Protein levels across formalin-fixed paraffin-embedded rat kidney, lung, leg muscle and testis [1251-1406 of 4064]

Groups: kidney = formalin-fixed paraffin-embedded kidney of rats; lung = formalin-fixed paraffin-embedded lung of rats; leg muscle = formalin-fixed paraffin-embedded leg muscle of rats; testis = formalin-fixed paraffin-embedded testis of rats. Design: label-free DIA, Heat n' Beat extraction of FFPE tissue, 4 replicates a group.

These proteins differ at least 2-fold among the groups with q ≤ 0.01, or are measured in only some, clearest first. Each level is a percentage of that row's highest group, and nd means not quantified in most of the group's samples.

Sipa1 (Signal-induced proliferation-associated protein 1): kidney = 38, lung = 100, leg muscle = 57, testis = 17; Igfbp7 (Insulin-like growth factor binding protein 7): kidney = 65, lung = 100, leg muscle = nd, testis = 19; Ppp1r2 (Protein phosphatase inhibitor 2): kidney = 15, lung = 22, leg muscle = 27, testis = 100; P33monox (Putative monooxygenase p33MONOX): kidney = 41, lung = 13, leg muscle = 100, testis = 12; Wasf2 (Wiskott-Aldrich syndrome protein family member): kidney = 46, lung = 100, leg muscle = 32, testis = 21; Fblim1 (Filamin-binding LIM protein 1): kidney = 29, lung = 100, leg muscle = nd, testis = 11; Lancl2 (LanC-like protein 2): kidney = 21, lung = 21, leg muscle = 22, testis = 100; Rabggta (Geranylgeranyl transferase type-2 subunit alpha): kidney = 44, lung = 24, leg muscle = 100, testis = 22; Gbp2 (Guanylate-binding protein 2): kidney = 37, lung = 100, leg muscle = 32, testis = 13.
Sdf4 (45 kDa calcium-binding protein): kidney = 18, lung = 21, leg muscle = nd, testis = 100; Ppp1r12b (Protein phosphatase 1 regulatory subunit): kidney = nd, lung = nd, leg muscle = 100, testis = 10; Nmnat3: kidney = 68, lung = 14, leg muscle = 100, testis = 26; Mrpl12 (Large ribosomal subunit protein bL12m): kidney = 100, lung = 24, leg muscle = 70, testis = 47; Gbe1 (1,4-alpha-glucan branching enzyme): kidney = 54, lung = 43, leg muscle = 100, testis = 25; Stat2: kidney = 49, lung = 100, leg muscle = 61, testis = 17; Gnas (Guanine nucleotide-binding protein G(s) subunit alpha isoforms short): kidney = 100, lung = 86, leg muscle = 78, testis = 27; Traf2 (TNF receptor-associated factor): kidney = 13, lung = 34, leg muscle = 37, testis = 100; Serpinc1 (Serpin family C member 1): kidney = 50, lung = 100, leg muscle = 38, testis = 21.
Tap2 (Antigen peptide transporter 2): kidney = 22, lung = 100, leg muscle = 28, testis = 11; C1qbp (Complement component 1 Q subcomponent-binding protein, mitochondrial): kidney = 100, lung = 31, leg muscle = 55, testis = 25; Dnali1 (Axonemal dynein light intermediate polypeptide 1): kidney = 100, lung = 8, leg muscle = nd, testis = 64; ENSRNOG00000062762: kidney = 13, lung = 18, leg muscle = 100, testis = 9; Ak3 (GTP:AMP phosphotransferase AK3, mitochondrial): kidney = 100, lung = 39, leg muscle = 29, testis = 25; Stat1 (Signal transducer and activator of transcription): kidney = 70, lung = 100, leg muscle = 42, testis = 20; Trim5 (Tripartite motif-containing 5): kidney = 35, lung = 100, leg muscle = 73, testis = 14; Pdk2 ([Pyruvate dehydrogenase (acetyl-transferring)] kinase isozyme 2, mitochondrial): kidney = 98, lung = 100, leg muscle = 64, testis = 10; Trip12 (E3 ubiquitin-protein ligase): kidney = 26, lung = 24, leg muscle = 19, testis = 100.
Tmem43 (Transmembrane protein 43): kidney = 27, lung = 100, leg muscle = 81, testis = 45; Psmb5 (Proteasome subunit beta): kidney = 52, lung = 25, leg muscle = 56, testis = 100; Senp3 (SUMO specific peptidase 3): kidney = 15, lung = 35, leg muscle = nd, testis = 100; P56571 (ES1 protein homolog, mitochondrial): kidney = 100, lung = 31, leg muscle = 82, testis = 25; Clybl (Citramalyl-CoA lyase, mitochondrial): kidney = 100, lung = 14, leg muscle = 44, testis = 25; Fkbp3 (peptidylprolyl isomerase): kidney = 40, lung = 21, leg muscle = 100, testis = 49; Olfml3 (Olfactomedin-like protein 3): kidney = 61, lung = 100, leg muscle = 45, testis = 18; Ptgfrn (Prostaglandin F2 receptor negative regulator): kidney = 39, lung = 100, leg muscle = 71, testis = 22; Cobll1 (Cordon-bleu WH2 repeat protein-like 1): kidney = 100, lung = 40, leg muscle = nd, testis = 22.
ENSRNOG00000067079 (Ig-like domain-containing protein): kidney = 26, lung = 100, leg muscle = 70, testis = 20; Apoc3 (Apolipoprotein C-III): kidney = 49, lung = 100, leg muscle = 17, testis = 21; Snap23 (Synaptosomal-associated protein 23): kidney = 100, lung = 52, leg muscle = 25, testis = 23; Mex3d (Mex-3 RNA binding family member D): kidney = nd, lung = 16, leg muscle = nd, testis = 100; Nup50 (Nuclear pore complex protein Nup50): kidney = 20, lung = 23, leg muscle = 44, testis = 100; Tubb5 (Tubulin beta-5 chain): kidney = 45, lung = 71, leg muscle = 29, testis = 100; Lin7c (Protein lin-7 homolog C): kidney = 100, lung = 83, leg muscle = 40, testis = 24; Nme3 (Nucleoside diphosphate kinase): kidney = 100, lung = 52, leg muscle = 20, testis = 24; Lactb (Serine beta-lactamase-like protein LACTB, mitochondrial): kidney = 100, lung = 16, leg muscle = 24, testis = 31.
Immt (MICOS complex subunit MIC60): kidney = 100, lung = 23, leg muscle = 81, testis = 55; Erlin1 (Erlin-1): kidney = 34, lung = 33, leg muscle = 24, testis = 100; Sgcb (Beta-sarcoglycan): kidney = nd, lung = 10, leg muscle = 100, testis = nd; Patj (InaD-like protein): kidney = 94, lung = 100, leg muscle = nd, testis = 17; Pcmt1 (Protein-L-isoaspartate(D-aspartate) O-methyltransferase): kidney = 21, lung = 42, leg muscle = 81, testis = 100; Kpna3 (Importin subunit alpha): kidney = 23, lung = 40, leg muscle = 100, testis = 70; Galt (Galactose-1-phosphate uridylyltransferase): kidney = 100, lung = 82, leg muscle = 50, testis = 18; Asph (Aspartate-beta-hydroxylase): kidney = 96, lung = 100, leg muscle = 88, testis = 24; Timm22 (Mitochondrial import inner membrane translocase subunit Tim22): kidney = 100, lung = 16, leg muscle = 39, testis = 38.
Krt18 (Keratin, type I cytoskeletal 18): kidney = 20, lung = 100, leg muscle = nd, testis = nd; Nudt18 (8-oxo-dGDP phosphatase NUDT18): kidney = nd, lung = 13, leg muscle = 19, testis = 100; Sugt1 (Protein SGT1 homolog): kidney = 22, lung = 31, leg muscle = 29, testis = 100; Bag2 (BAG family molecular chaperone regulator 2): kidney = 28, lung = 15, leg muscle = 88, testis = 100; Tagln (Transgelin): kidney = 17, lung = 100, leg muscle = 40, testis = 18; Grb2 (Growth factor receptor-bound protein 2): kidney = 52, lung = 100, leg muscle = 75, testis = 29; St13 (Hsc70-interacting protein): kidney = 68, lung = 32, leg muscle = 31, testis = 100; Map2k1 (Dual specificity mitogen-activated protein kinase kinase 1): kidney = 49, lung = 100, leg muscle = 99, testis = 25; Supt4h1 (SPT4 homolog, DSIF elongation factor subunit): kidney = 25, lung = 33, leg muscle = 15, testis = 100.
Tinagl1 (Tubulointerstitial nephritis antigen-like 1): kidney = 76, lung = 59, leg muscle = 100, testis = 17; Nucb2 (Nucleobindin-2): kidney = 28, lung = 100, leg muscle = 44, testis = 78; Nme5 (Nucleoside diphosphate kinase homolog 5): kidney = nd, lung = 12, leg muscle = nd, testis = 100; Naprt (Nicotinate phosphoribosyltransferase): kidney = 61, lung = 5, leg muscle = 100, testis = 4; Rsph1: kidney = nd, lung = 9, leg muscle = nd, testis = 100; Lap3 (Cytosol aminopeptidase): kidney = 100, lung = 42, leg muscle = 29, testis = 42; Tomm70 (Mitochondrial import receptor subunit TOM70): kidney = 69, lung = 30, leg muscle = 40, testis = 100; Eln (Elastin): kidney = 8, lung = 100, leg muscle = 33, testis = 28; Mapre3 (Microtubule-associated protein RP/EB family member 3): kidney = 27, lung = 32, leg muscle = 100, testis = 86.
Txnrd1 (Thioredoxin reductase 1, cytoplasmic): kidney = 100, lung = 37, leg muscle = 24, testis = 31; Cds1 (Phosphatidate cytidylyltransferase 1): kidney = 9, lung = nd, leg muscle = nd, testis = 100; Larp1 (La ribonucleoprotein 1, translational regulator): kidney = 34, lung = 28, leg muscle = 40, testis = 100; Wdr19 (WD repeat-containing protein 19): kidney = 17, lung = 19, leg muscle = nd, testis = 100; Fam98c (Family with sequence similarity 98, member C): kidney = 53, lung = 20, leg muscle = 100, testis = 57; Ppp2r1b (Serine/threonine-protein phosphatase 2A 65 kDa regulatory subunit A beta isoform): kidney = 34, lung = 16, leg muscle = 26, testis = 100; Arih2 (E3 ubiquitin-protein ligase ARIH2): kidney = 28, lung = 31, leg muscle = 23, testis = 100; Hspa5 (Endoplasmic reticulum chaperone BiP): kidney = 43, lung = 36, leg muscle = 27, testis = 100; Tbc1d10a (TBC1 domain family, member 10a): kidney = 100, lung = 64, leg muscle = nd, testis = 19.
Tmem119: kidney = 10, lung = 100, leg muscle = nd, testis = 7; Wdfy1 (WD repeat and FYVE domain-containing protein 1): kidney = 100, lung = 59, leg muscle = 48, testis = 14; Smarca5 (SWI/SNF related, matrix associated, actin dependent regulator of chromatin, subfamily a, member 5): kidney = 32, lung = 42, leg muscle = 25, testis = 100; Copg2 (Coatomer subunit gamma): kidney = 51, lung = 42, leg muscle = 23, testis = 100; Scrn3 (Secernin 3): kidney = 49, lung = 39, leg muscle = 100, testis = 18; Uqcr10 (Complex III subunit 9): kidney = 100, lung = 15, leg muscle = 99, testis = 38; Mbnl1 (Muscleblind-like splicing regulator 1): kidney = 60, lung = 84, leg muscle = 100, testis = 18; Vdac3 (Non-selective voltage-gated ion channel VDAC3): kidney = 49, lung = 25, leg muscle = 88, testis = 100; Phka1 (Phosphorylase b kinase regulatory subunit): kidney = nd, lung = 5, leg muscle = 100, testis = nd.
Stat5b (Signal transducer and activator of transcription): kidney = 25, lung = 95, leg muscle = 100, testis = 21; Ppm1f (Protein phosphatase 1F): kidney = 44, lung = 100, leg muscle = 55, testis = 13; Ppp5c (Serine/threonine-protein phosphatase 5): kidney = 32, lung = 24, leg muscle = 29, testis = 100; Arl2bp (ADP-ribosylation factor-like protein 2-binding protein): kidney = 13, lung = 19, leg muscle = nd, testis = 100; Pdp1 ([Pyruvate dehydrogenase [acetyl-transferring]]-phosphatase 1, mitochondrial): kidney = 20, lung = 37, leg muscle = 100, testis = 64; Virma (Vir like m6A methyltransferase associated): kidney = 35, lung = 53, leg muscle = 18, testis = 100; Synj2bp (Synaptojanin-2-binding protein): kidney = 100, lung = 23, leg muscle = 44, testis = 43; Pip4k2c (Phosphatidylinositol 5-phosphate 4-kinase type-2 gamma): kidney = 100, lung = 54, leg muscle = 12, testis = 67; Sae1 (SUMO-activating enzyme subunit 1): kidney = 32, lung = 46, leg muscle = 24, testis = 100.
Colec12 (Collectin-12): kidney = 14, lung = 100, leg muscle = 12, testis = 11; Ssh2 (protein-serine/threonine phosphatase): kidney = nd, lung = 12, leg muscle = 100, testis = 21; Stip1 (Stress-induced-phosphoprotein 1): kidney = 37, lung = 37, leg muscle = 33, testis = 100; Glyctk (Glycerate kinase): kidney = 100, lung = nd, leg muscle = nd, testis = 23; Pmpca (Mitochondrial-processing peptidase subunit alpha): kidney = 100, lung = 27, leg muscle = 57, testis = 99; RT1-Aw2 (Class I histocompatibility antigen, Non-RT1.A alpha-1 chain): kidney = 20, lung = 100, leg muscle = 22, testis = 15; Rap1a (small monomeric GTPase): kidney = 60, lung = 100, leg muscle = 43, testis = 23; Ncoa5 (Nuclear receptor coactivator 5): kidney = 22, lung = 28, leg muscle = nd, testis = 100; Kctd12 (Potassium channel tetramerization domain containing 12): kidney = 27, lung = 100, leg muscle = 40, testis = 32.
Atxn2l (Ataxin 2-like): kidney = 24, lung = 26, leg muscle = 20, testis = 100; Fam185a (Family with sequence similarity 185, member A): kidney = 30, lung = nd, leg muscle = 20, testis = 100; Uqcrq (Cytochrome b-c1 complex subunit 8): kidney = 100, lung = 18, leg muscle = 94, testis = 36; Hint2 (Histidine triad nucleotide binding protein 2): kidney = 100, lung = 19, leg muscle = 13, testis = 21; Ptk2 (Focal adhesion kinase 1): kidney = 64, lung = 100, leg muscle = 20, testis = 56; Rig1 (RNA helicase): kidney = 53, lung = 100, leg muscle = nd, testis = 7; Hook2 (Hook microtubule-tethering protein 2): kidney = 41, lung = 13, leg muscle = nd, testis = 100; Alad (Delta-aminolevulinic acid dehydratase): kidney = 100, lung = 50, leg muscle = 23, testis = 39; Cpt1a (Carnitine O-palmitoyltransferase 1, liver isoform): kidney = 100, lung = 23, leg muscle = nd, testis = 36.
Pank2: kidney = 12, lung = 100, leg muscle = nd, testis = 44; Myg1 (MYG1 exonuclease): kidney = 49, lung = 26, leg muscle = 46, testis = 100; Pawr (Pro-apoptotic WT1 regulator): kidney = 100, lung = 90, leg muscle = nd, testis = 22; Msi2 (RNA-binding protein Musashi homolog 2): kidney = 100, lung = 44, leg muscle = 82, testis = 22; Cul5 (Cullin-5): kidney = 29, lung = 40, leg muscle = 80, testis = 100; Csnk2a2 (Casein kinase II subunit alpha): kidney = 18, lung = 25, leg muscle = nd, testis = 100; Ift88: kidney = nd, lung = 10, leg muscle = nd, testis = 100; Bag1 (BAG family molecular chaperone regulator 1): kidney = 20, lung = 29, leg muscle = nd, testis = 100; Gcn1 (Stalled ribosome sensor GCN1): kidney = 48, lung = 41, leg muscle = 23, testis = 100.
Acbd6 (Acyl-CoA-binding domain-containing protein 6): kidney = 12, lung = 25, leg muscle = nd, testis = 100; Cox7a2l (Cytochrome c oxidase subunit 7A2-like, mitochondrial): kidney = 100, lung = 25, leg muscle = 43, testis = 15; Nt5dc1 (5'-nucleotidase domain-containing protein 1): kidney = 51, lung = 46, leg muscle = 15, testis = 100; Lhpp (Phospholysine phosphohistidine inorganic pyrophosphate phosphatase): kidney = 100, lung = 22, leg muscle = 41, testis = 34; Gbp6-ps2 (Guanylate binding protein 6, pseudogene 2): kidney = 6, lung = nd, leg muscle = 100, testis = nd; Pnpt1 (polyribonucleotide nucleotidyltransferase): kidney = 100, lung = 19, leg muscle = 29, testis = 25; Ccdc181 (Coiled-coil domain-containing protein 181): kidney = nd, lung = 8, leg muscle = nd, testis = 100; Prkar2b (cAMP-dependent protein kinase type II-beta regulatory subunit): kidney = 20, lung = 100, leg muscle = 43, testis = 33; Sod2 (Superoxide dismutase [Mn], mitochondrial): kidney = 100, lung = 23, leg muscle = 46, testis = 28.
Trafd1 (TRAF-type zinc finger domain-containing protein 1): kidney = 18, lung = 28, leg muscle = 30, testis = 100; Palmd (Palmdelphin): kidney = 20, lung = 100, leg muscle = 82, testis = nd; Vasp (Vasodilator-stimulated phosphoprotein): kidney = 31, lung = 100, leg muscle = 41, testis = 14; Coa3 (Cytochrome c oxidase assembly factor 3): kidney = 100, lung = 22, leg muscle = 30, testis = 22; Mdc1 (Mediator of DNA damage checkpoint protein 1): kidney = 8, lung = 12, leg muscle = nd, testis = 100; Mfge8 (Lactadherin): kidney = 25, lung = 100, leg muscle = 65, testis = 31; Mrps16: kidney = 100, lung = 17, leg muscle = 59, testis = 46; Fat4 (FAT atypical cadherin 4): kidney = nd, lung = 100, leg muscle = nd, testis = 11; Igtp (Interferon gamma induced GTPase): kidney = 74, lung = 100, leg muscle = 51, testis = 22.
Kif3a (Kinesin-like protein): kidney = 25, lung = 19, leg muscle = nd, testis = 100; Dync2h1 (Cytoplasmic dynein 2 heavy chain 1): kidney = 21, lung = 17, leg muscle = nd, testis = 100; Hnrnpa2b1 (Heterogeneous nuclear ribonucleoproteins A2/B1): kidney = 56, lung = 48, leg muscle = 23, testis = 100; Tmem14c (Transmembrane protein 14C): kidney = 65, lung = 100, leg muscle = nd, testis = 12; Apip (Methylthioribulose-1-phosphate dehydratase): kidney = 50, lung = 37, leg muscle = 100, testis = 22; Phyh (Phytanoyl-CoA dioxygenase, peroxisomal): kidney = 100, lung = nd, leg muscle = 16, testis = 16; Gca (Grancalcin): kidney = 75, lung = 42, leg muscle = 17, testis = 100; Gls2 (Glutaminase liver isoform, mitochondrial): kidney = 100, lung = 25, leg muscle = 15, testis = 15; Rock1 (Rho-associated protein kinase 1): kidney = 47, lung = 100, leg muscle = nd, testis = 24.
Mcc (MCC regulator of WNT signaling pathway): kidney = 8, lung = 100, leg muscle = nd, testis = nd; Mpi (Mannose-6-phosphate isomerase): kidney = 42, lung = 20, leg muscle = 54, testis = 100; Lcn12: kidney = 46, lung = 100, leg muscle = 37, testis = 19.